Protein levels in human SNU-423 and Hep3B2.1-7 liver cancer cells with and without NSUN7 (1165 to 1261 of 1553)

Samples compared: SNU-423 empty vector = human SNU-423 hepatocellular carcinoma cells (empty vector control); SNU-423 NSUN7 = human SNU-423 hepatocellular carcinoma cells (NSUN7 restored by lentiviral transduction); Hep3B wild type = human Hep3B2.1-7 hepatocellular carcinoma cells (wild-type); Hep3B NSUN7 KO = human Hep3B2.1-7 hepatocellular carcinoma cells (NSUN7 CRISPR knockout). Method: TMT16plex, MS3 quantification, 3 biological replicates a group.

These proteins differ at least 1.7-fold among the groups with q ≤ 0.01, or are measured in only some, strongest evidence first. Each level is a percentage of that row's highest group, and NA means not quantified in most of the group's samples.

• FBXL12 – F-box/LRR-repeat protein 12 [Q9NXK8]: SNU-423 empty vector = 46, SNU-423 NSUN7 = 45, Hep3B wild type = 85, Hep3B NSUN7 KO = 100
• RCN2 – Reticulocalbin-2 [Q14257]: SNU-423 empty vector = 50, SNU-423 NSUN7 = 57, Hep3B wild type = 100, Hep3B NSUN7 KO = 82
• CCAR2 – Cell cycle and apoptosis regulator protein 2 [Q8N163]: SNU-423 empty vector = 45, SNU-423 NSUN7 = 55, Hep3B wild type = 91, Hep3B NSUN7 KO = 100
• AMD1 – S-adenosylmethionine decarboxylase proenzyme [P17707]: SNU-423 empty vector = 100, SNU-423 NSUN7 = 85, Hep3B wild type = 50, Hep3B NSUN7 KO = 52
• CP – Ceruloplasmin [P00450]: SNU-423 empty vector = 56, SNU-423 NSUN7 = 48, Hep3B wild type = 100, Hep3B NSUN7 KO = 97
• SNX24 – Sorting nexin-24 [Q9Y343]: SNU-423 empty vector = 100, SNU-423 NSUN7 = 83, Hep3B wild type = 49, Hep3B NSUN7 KO = 53
• OGA – Protein O-GlcNAcase [O60502]: SNU-423 empty vector = 100, SNU-423 NSUN7 = 87, Hep3B wild type = 50, Hep3B NSUN7 KO = 47
• NHERF2 – Na(+)/H(+) exchange regulatory cofactor NHE-RF2 [Q15599]: SNU-423 empty vector = 88, SNU-423 NSUN7 = 100, Hep3B wild type = 57, Hep3B NSUN7 KO = 49
• P3H1 – Prolyl 3-hydroxylase 1 [Q32P28]: SNU-423 empty vector = 92, SNU-423 NSUN7 = 100, Hep3B wild type = 61, Hep3B NSUN7 KO = 52
• ERLIN2 – Erlin-2 [O94905]: SNU-423 empty vector = 41, SNU-423 NSUN7 = 66, Hep3B wild type = 96, Hep3B NSUN7 KO = 100
• SH3BGRL2 – SH3 domain-binding glutamic acid-rich-like protein 2 [Q9UJC5]: SNU-423 empty vector = 50, SNU-423 NSUN7 = 57, Hep3B wild type = 86, Hep3B NSUN7 KO = 100
• SRP19 – Signal recognition particle 19 kDa protein [P09132]: SNU-423 empty vector = 81, SNU-423 NSUN7 = 100, Hep3B wild type = 49, Hep3B NSUN7 KO = 57
• ATP11C – Phospholipid-transporting ATPase IG [Q8NB49]: SNU-423 empty vector = 100, SNU-423 NSUN7 = 69, Hep3B wild type = 51, Hep3B NSUN7 KO = 40
• EFNA1 – Ephrin-A1 [P20827]: SNU-423 empty vector = 55, SNU-423 NSUN7 = 46, Hep3B wild type = 100, Hep3B NSUN7 KO = 89
• PSMB6 – Proteasome subunit beta type-6 [P28072]: SNU-423 empty vector = 61, SNU-423 NSUN7 = 49, Hep3B wild type = 70, Hep3B NSUN7 KO = 100
• CGNL1 – Cingulin-like protein 1 [Q0VF96]: SNU-423 empty vector = 59, SNU-423 NSUN7 = 46, Hep3B wild type = 100, Hep3B NSUN7 KO = 98
• PPT1 – Palmitoyl-protein thioesterase 1 [P50897]: SNU-423 empty vector = 50, SNU-423 NSUN7 = 53, Hep3B wild type = 93, Hep3B NSUN7 KO = 100
• NRP1 – Neuropilin-1 [O14786]: SNU-423 empty vector = 84, SNU-423 NSUN7 = 100, Hep3B wild type = 53, Hep3B NSUN7 KO = 58
• FAM98B – Protein FAM98B [Q52LJ0]: SNU-423 empty vector = 58, SNU-423 NSUN7 = 52, Hep3B wild type = 94, Hep3B NSUN7 KO = 100
• EPHB2 – Ephrin type-B receptor 2 [P29323]: SNU-423 empty vector = 93, SNU-423 NSUN7 = 100, Hep3B wild type = 50, Hep3B NSUN7 KO = 45
• ATP9A – Probable phospholipid-transporting ATPase IIA [O75110]: SNU-423 empty vector = 69, SNU-423 NSUN7 = 39, Hep3B wild type = 100, Hep3B NSUN7 KO = 98
• FERMT1 – Fermitin family homolog 1 [Q9BQL6]: SNU-423 empty vector = 96, SNU-423 NSUN7 = 100, Hep3B wild type = 52, Hep3B NSUN7 KO = 52
• ACOX3 – Peroxisomal acyl-coenzyme A oxidase 3 [O15254]: SNU-423 empty vector = 55, SNU-423 NSUN7 = 60, Hep3B wild type = 100, Hep3B NSUN7 KO = 83
• COX7A2 – Cytochrome c oxidase subunit 7A2, mitochondrial [P14406]: SNU-423 empty vector = 43, SNU-423 NSUN7 = 42, Hep3B wild type = 100, Hep3B NSUN7 KO = 86
• HMG20A – High mobility group protein 20A [Q9NP66]: SNU-423 empty vector = 48, SNU-423 NSUN7 = 65, Hep3B wild type = 100, Hep3B NSUN7 KO = 84
• YTHDC1 – YTH domain-containing protein 1 [Q96MU7]: SNU-423 empty vector = 64, SNU-423 NSUN7 = 53, Hep3B wild type = 99, Hep3B NSUN7 KO = 100
• MBOAT7 – Membrane-bound acylglycerophosphatidylinositol O-acyltransferase MBOAT7 [Q96N66]: SNU-423 empty vector = 100, SNU-423 NSUN7 = 98, Hep3B wild type = 57, Hep3B NSUN7 KO = 55
• UBQLN4 – Ubiquilin-4 [Q9NRR5]: SNU-423 empty vector = 54, SNU-423 NSUN7 = 56, Hep3B wild type = 100, Hep3B NSUN7 KO = 94
• PLPBP – Pyridoxal phosphate homeostasis protein [O94903]: SNU-423 empty vector = 43, SNU-423 NSUN7 = 54, Hep3B wild type = 83, Hep3B NSUN7 KO = 100
• PANK2 – Pantothenate kinase 2, mitochondrial [Q9BZ23]: SNU-423 empty vector = 100, SNU-423 NSUN7 = 83, Hep3B wild type = 44, Hep3B NSUN7 KO = 44
• WIPI2 – WD repeat domain phosphoinositide-interacting protein 2 [Q9Y4P8]: SNU-423 empty vector = 62, SNU-423 NSUN7 = 55, Hep3B wild type = 86, Hep3B NSUN7 KO = 100
• ATE1 – Arginyl-tRNA--protein transferase 1 [O95260]: SNU-423 empty vector = 100, SNU-423 NSUN7 = 86, Hep3B wild type = 49, Hep3B NSUN7 KO = 58
• RO60 – RNA-binding protein RO60 [P10155]: SNU-423 empty vector = 57, SNU-423 NSUN7 = 54, Hep3B wild type = 100, Hep3B NSUN7 KO = 100
• LPGAT1 – Acyl-CoA:lysophosphatidylglycerol acyltransferase 1 [Q92604]: SNU-423 empty vector = 70, SNU-423 NSUN7 = 47, Hep3B wild type = 86, Hep3B NSUN7 KO = 100
• FPGS – Folylpolyglutamate synthase, mitochondrial [Q05932]: SNU-423 empty vector = 100, SNU-423 NSUN7 = 95, Hep3B wild type = 69, Hep3B NSUN7 KO = 53
• SRM – Spermidine synthase [P19623]: SNU-423 empty vector = 92, SNU-423 NSUN7 = 100, Hep3B wild type = 47, Hep3B NSUN7 KO = 55
• ERICH1 – Glutamate-rich protein 1 [Q86X53]: SNU-423 empty vector = 68, SNU-423 NSUN7 = 45, Hep3B wild type = 92, Hep3B NSUN7 KO = 100
• ZC3H4 – Zinc finger CCCH domain-containing protein 4 [Q9UPT8]: SNU-423 empty vector = 65, SNU-423 NSUN7 = 46, Hep3B wild type = 90, Hep3B NSUN7 KO = 100
• TUBGCP3 – Gamma-tubulin complex component 3 [Q96CW5]: SNU-423 empty vector = 64, SNU-423 NSUN7 = 54, Hep3B wild type = 100, Hep3B NSUN7 KO = 100
• NRDC – Nardilysin [O43847]: SNU-423 empty vector = 100, SNU-423 NSUN7 = 92, Hep3B wild type = 57, Hep3B NSUN7 KO = 65
• COA7 – Cytochrome c oxidase assembly factor 7 [Q96BR5]: SNU-423 empty vector = 45, SNU-423 NSUN7 = 49, Hep3B wild type = 92, Hep3B NSUN7 KO = 100
• GBE1 – 1,4-alpha-glucan-branching enzyme [Q04446]: SNU-423 empty vector = 100, SNU-423 NSUN7 = 90, Hep3B wild type = 63, Hep3B NSUN7 KO = 49
• GALC – Galactocerebrosidase [P54803]: SNU-423 empty vector = 41, SNU-423 NSUN7 = 71, Hep3B wild type = 100, Hep3B NSUN7 KO = 91
• GCSH – Glycine cleavage system H protein, mitochondrial [P23434]: SNU-423 empty vector = 55, SNU-423 NSUN7 = 48, Hep3B wild type = 100, Hep3B NSUN7 KO = 94
• LTV1 – Protein LTV1 homolog [Q96GA3]: SNU-423 empty vector = 100, SNU-423 NSUN7 = 95, Hep3B wild type = 42, Hep3B NSUN7 KO = 67
• OSBPL6 – Oxysterol-binding protein-related protein 6 [Q9BZF3]: SNU-423 empty vector = 100, SNU-423 NSUN7 = 78, Hep3B wild type = 46, Hep3B NSUN7 KO = 44
• GCAT – 2-amino-3-ketobutyrate coenzyme A ligase, mitochondrial [O75600]: SNU-423 empty vector = 47, SNU-423 NSUN7 = 39, Hep3B wild type = 70, Hep3B NSUN7 KO = 100
• TAB2 – TGF-beta-activated kinase 1 and MAP3K7-binding protein 2 [Q9NYJ8]: SNU-423 empty vector = 91, SNU-423 NSUN7 = 100, Hep3B wild type = 50, Hep3B NSUN7 KO = 53
• LOXL4 – Lysyl oxidase homolog 4 [Q96JB6]: SNU-423 empty vector = 51, SNU-423 NSUN7 = 59, Hep3B wild type = 100, Hep3B NSUN7 KO = 55
• MFSD10 – Major facilitator superfamily domain-containing protein 10 [Q14728]: SNU-423 empty vector = 44, SNU-423 NSUN7 = 61, Hep3B wild type = 100, Hep3B NSUN7 KO = 93
• PLD3 – 5'-3' exonuclease PLD3 [Q8IV08]: SNU-423 empty vector = 60, SNU-423 NSUN7 = 45, Hep3B wild type = 100, Hep3B NSUN7 KO = 78
• MRPS24 – Small ribosomal subunit protein uS3m [Q96EL2]: SNU-423 empty vector = 84, SNU-423 NSUN7 = 100, Hep3B wild type = 56, Hep3B NSUN7 KO = 54
• LARP7 – La-related protein 7 [Q4G0J3]: SNU-423 empty vector = 56, SNU-423 NSUN7 = 59, Hep3B wild type = 92, Hep3B NSUN7 KO = 100
• EHD1 – EH domain-containing protein 1 [Q9H4M9]: SNU-423 empty vector = 91, SNU-423 NSUN7 = 100, Hep3B wild type = 55, Hep3B NSUN7 KO = 59
• PTCD2 – Pentatricopeptide repeat-containing protein 2, mitochondrial [Q8WV60]: SNU-423 empty vector = 100, SNU-423 NSUN7 = 82, Hep3B wild type = 49, Hep3B NSUN7 KO = 49
• MYH14 – Myosin-14 [Q7Z406]: SNU-423 empty vector = 56, SNU-423 NSUN7 = 53, Hep3B wild type = 100, Hep3B NSUN7 KO = 98
• SSRP1 – FACT complex subunit SSRP1 [Q08945]: SNU-423 empty vector = 57, SNU-423 NSUN7 = 61, Hep3B wild type = 94, Hep3B NSUN7 KO = 100
• JAK1 – Tyrosine-protein kinase JAK1 [P23458]: SNU-423 empty vector = 100, SNU-423 NSUN7 = 85, Hep3B wild type = 54, Hep3B NSUN7 KO = 42
• NT5C – 5'(3')-deoxyribonucleotidase, cytosolic type [Q8TCD5]: SNU-423 empty vector = 66, SNU-423 NSUN7 = 50, Hep3B wild type = 99, Hep3B NSUN7 KO = 100
• TPM1 – Tropomyosin alpha-1 chain [P09493]: SNU-423 empty vector = 85, SNU-423 NSUN7 = 100, Hep3B wild type = 46, Hep3B NSUN7 KO = 48
• DNAJC9 – DnaJ homolog subfamily C member 9 [Q8WXX5]: SNU-423 empty vector = 100, SNU-423 NSUN7 = 82, Hep3B wild type = 50, Hep3B NSUN7 KO = 52
• SLC1A5 – Neutral amino acid transporter B(0) [Q15758]: SNU-423 empty vector = 56, SNU-423 NSUN7 = 51, Hep3B wild type = 84, Hep3B NSUN7 KO = 100
• SCO2 – Protein SCO2 homolog, mitochondrial [O43819]: SNU-423 empty vector = 57, SNU-423 NSUN7 = 53, Hep3B wild type = 100, Hep3B NSUN7 KO = 92
• NDUFB3 – NADH dehydrogenase [ubiquinone] 1 beta subcomplex subunit 3 [O43676]: SNU-423 empty vector = 54, SNU-423 NSUN7 = 51, Hep3B wild type = 100, Hep3B NSUN7 KO = 100
• ABCD1 – ATP-binding cassette sub-family D member 1 [P33897]: SNU-423 empty vector = 42, SNU-423 NSUN7 = 48, Hep3B wild type = 100, Hep3B NSUN7 KO = 77
• GXYLT1 – Glucoside xylosyltransferase 1 [Q4G148]: SNU-423 empty vector = 46, SNU-423 NSUN7 = 46, Hep3B wild type = 76, Hep3B NSUN7 KO = 100
• BRMS1 – Breast cancer metastasis-suppressor 1 [Q9HCU9]: SNU-423 empty vector = 51, SNU-423 NSUN7 = 48, Hep3B wild type = 85, Hep3B NSUN7 KO = 100
• GAPVD1 – GTPase-activating protein and VPS9 domain-containing protein 1 [Q14C86]: SNU-423 empty vector = 100, SNU-423 NSUN7 = 78, Hep3B wild type = 53, Hep3B NSUN7 KO = 57
• TEX264 – Testis-expressed protein 264 [Q9Y6I9]: SNU-423 empty vector = 100, SNU-423 NSUN7 = 85, Hep3B wild type = 57, Hep3B NSUN7 KO = 48
• HARS1 – Histidine--tRNA ligase, cytoplasmic [P12081]: SNU-423 empty vector = 100, SNU-423 NSUN7 = 81, Hep3B wild type = 55, Hep3B NSUN7 KO = 56
• FNDC3A – Fibronectin type-III domain-containing protein 3A [Q9Y2H6]: SNU-423 empty vector = 49, SNU-423 NSUN7 = 56, Hep3B wild type = 91, Hep3B NSUN7 KO = 100
• PDLIM1 – PDZ and LIM domain protein 1 [O00151]: SNU-423 empty vector = 100, SNU-423 NSUN7 = 96, Hep3B wild type = 71, Hep3B NSUN7 KO = 54
• POLR3D – DNA-directed RNA polymerase III subunit RPC4 [P05423]: SNU-423 empty vector = 56, SNU-423 NSUN7 = 50, Hep3B wild type = 100, Hep3B NSUN7 KO = 86
• SERPINB9 – Serpin B9 [P50453]: SNU-423 empty vector = 46, SNU-423 NSUN7 = 56, Hep3B wild type = 100, Hep3B NSUN7 KO = 84
• MAT2A – S-adenosylmethionine synthase isoform type-2 [P31153]: SNU-423 empty vector = 100, SNU-423 NSUN7 = 92, Hep3B wild type = 56, Hep3B NSUN7 KO = 57
• ARHGEF1 – Rho guanine nucleotide exchange factor 1 [Q92888]: SNU-423 empty vector = 60, SNU-423 NSUN7 = 55, Hep3B wild type = 100, Hep3B NSUN7 KO = 100
• SRSF5 – Serine/arginine-rich splicing factor 5 [Q13243]: SNU-423 empty vector = 52, SNU-423 NSUN7 = 63, Hep3B wild type = 100, Hep3B NSUN7 KO = 86
• YLPM1 – YLP motif-containing protein 1 [P49750]: SNU-423 empty vector = 55, SNU-423 NSUN7 = 61, Hep3B wild type = 97, Hep3B NSUN7 KO = 100
• SDHAF2 – Succinate dehydrogenase assembly factor 2, mitochondrial [Q9NX18]: SNU-423 empty vector = 46, SNU-423 NSUN7 = 53, Hep3B wild type = 100, Hep3B NSUN7 KO = 85
• DHX29 – ATP-dependent RNA helicase DHX29 [Q7Z478]: SNU-423 empty vector = 95, SNU-423 NSUN7 = 100, Hep3B wild type = 57, Hep3B NSUN7 KO = 62
• NDUFA12 – NADH dehydrogenase [ubiquinone] 1 alpha subcomplex subunit 12 [Q9UI09]: SNU-423 empty vector = 45, SNU-423 NSUN7 = 49, Hep3B wild type = 100, Hep3B NSUN7 KO = 70
• CORO2A – Coronin-2A [Q92828]: SNU-423 empty vector = 60, SNU-423 NSUN7 = 48, Hep3B wild type = 87, Hep3B NSUN7 KO = 100
• MRPL1 – Large ribosomal subunit protein uL1m [Q9BYD6]: SNU-423 empty vector = 41, SNU-423 NSUN7 = 41, Hep3B wild type = 89, Hep3B NSUN7 KO = 100
• POGLUT1 – Protein O-glucosyltransferase 1 [Q8NBL1]: SNU-423 empty vector = 66, SNU-423 NSUN7 = 54, Hep3B wild type = 100, Hep3B NSUN7 KO = 88
• USP28 – Ubiquitin carboxyl-terminal hydrolase 28 [Q96RU2]: SNU-423 empty vector = 100, SNU-423 NSUN7 = 87, Hep3B wild type = 48, Hep3B NSUN7 KO = 59
• UXS1 – UDP-glucuronic acid decarboxylase 1 [Q8NBZ7]: SNU-423 empty vector = 59, SNU-423 NSUN7 = 46, Hep3B wild type = 92, Hep3B NSUN7 KO = 100
• GADD45GIP1 – Large ribosomal subunit protein mL64 [Q8TAE8]: SNU-423 empty vector = 43, SNU-423 NSUN7 = 58, Hep3B wild type = 91, Hep3B NSUN7 KO = 100
• NAGLU – Alpha-N-acetylglucosaminidase [P54802]: SNU-423 empty vector = 47, SNU-423 NSUN7 = 51, Hep3B wild type = 100, Hep3B NSUN7 KO = 84
• RIDA – 2-iminobutanoate/2-iminopropanoate deaminase [P52758]: SNU-423 empty vector = 48, SNU-423 NSUN7 = 45, Hep3B wild type = 88, Hep3B NSUN7 KO = 100
• PPME1 – Protein phosphatase methylesterase 1 [Q9Y570]: SNU-423 empty vector = 75, SNU-423 NSUN7 = 100, Hep3B wild type = 51, Hep3B NSUN7 KO = 44
• EDRF1 – Erythroid differentiation-related factor 1 [Q3B7T1]: SNU-423 empty vector = 100, SNU-423 NSUN7 = 84, Hep3B wild type = 48, Hep3B NSUN7 KO = 44
• EDF1 – Endothelial differentiation-related factor 1 [O60869]: SNU-423 empty vector = 100, SNU-423 NSUN7 = 97, Hep3B wild type = 64, Hep3B NSUN7 KO = 52
• UBE2K – Ubiquitin-conjugating enzyme E2 K [P61086]: SNU-423 empty vector = 45, SNU-423 NSUN7 = 48, Hep3B wild type = 74, Hep3B NSUN7 KO = 100
• NFATC2IP – NFATC2-interacting protein [Q8NCF5]: SNU-423 empty vector = 100, SNU-423 NSUN7 = 92, Hep3B wild type = 48, Hep3B NSUN7 KO = 53
• SNX6 – Sorting nexin-6 [Q9UNH7]: SNU-423 empty vector = 100, SNU-423 NSUN7 = 95, Hep3B wild type = 63, Hep3B NSUN7 KO = 55
• ZSCAN21 – Zinc finger and SCAN domain-containing protein 21 [Q9Y5A6]: SNU-423 empty vector = 52, SNU-423 NSUN7 = 49, Hep3B wild type = 94, Hep3B NSUN7 KO = 100
• CADM4 – Cell adhesion molecule 4 [Q8NFZ8]: SNU-423 empty vector = 48, SNU-423 NSUN7 = 42, Hep3B wild type = 83, Hep3B NSUN7 KO = 100